**Short-chain fatty acids in feces of germ-free and conventionally raised Swiss Webster mice given dietary emulsifiers**

Germ-free and conventionally raised Swiss Webster mice were given plain water or water containing one of two common food emulsifiers, carboxymethylcellulose (CMC) or polysorbate 80 (P80), and short-chain fatty acids in their feces were measured by gas chromatography–mass spectrometry. Short-chain fatty acids such as acetate, propionate and butyrate are made mainly by gut bacteria fermenting dietary fibre, so germ-free animals show how much of each depends on the microbiota. Both emulsifiers have been reported to alter the gut microbiota and promote low-grade intestinal inflammation in mice.

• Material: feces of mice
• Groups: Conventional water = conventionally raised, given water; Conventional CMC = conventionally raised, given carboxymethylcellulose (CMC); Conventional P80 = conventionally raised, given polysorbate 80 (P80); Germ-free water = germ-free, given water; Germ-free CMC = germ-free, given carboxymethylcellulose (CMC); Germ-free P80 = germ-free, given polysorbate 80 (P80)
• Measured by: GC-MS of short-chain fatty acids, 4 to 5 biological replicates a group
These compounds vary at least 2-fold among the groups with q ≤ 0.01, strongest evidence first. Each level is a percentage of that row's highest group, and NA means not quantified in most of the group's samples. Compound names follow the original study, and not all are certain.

Butyric acid: Conventional water = 100, Conventional CMC = 69, Conventional P80 = 52, Germ-free water = <1, Germ-free CMC = <1, Germ-free P80 = <1; Valeric acid: Conventional water = 100, Conventional CMC = 97, Conventional P80 = 69, Germ-free water = 3, Germ-free CMC = <1, Germ-free P80 = 1; Propionic acid: Conventional water = 82, Conventional CMC = 100, Conventional P80 = 74, Germ-free water = 5, Germ-free CMC = 3, Germ-free P80 = 3; Acetic acid: Conventional water = 96, Conventional CMC = 93, Conventional P80 = 100, Germ-free water = 8, Germ-free CMC = 3, Germ-free P80 = 8; Isovaleric acid: Conventional water = 96, Conventional CMC = 100, Conventional P80 = 68, Germ-free water = 8, Germ-free CMC = 11, Germ-free P80 = 2; Heptanoic acid: Conventional water = 33, Conventional CMC = 18, Conventional P80 = 61, Germ-free water = 100, Germ-free CMC = 74, Germ-free P80 = 70.

Butyric, valeric, propionic, acetic and isovaleric acids, all typical products of bacterial fermentation, are far lower in germ-free feces than in conventional feces, whatever the mice drank. Acetic acid persists at a few percent of the conventional level in germ-free animals, which could come from diet or host metabolism. Heptanoic acid is the exception, being highest in germ-free mice given water.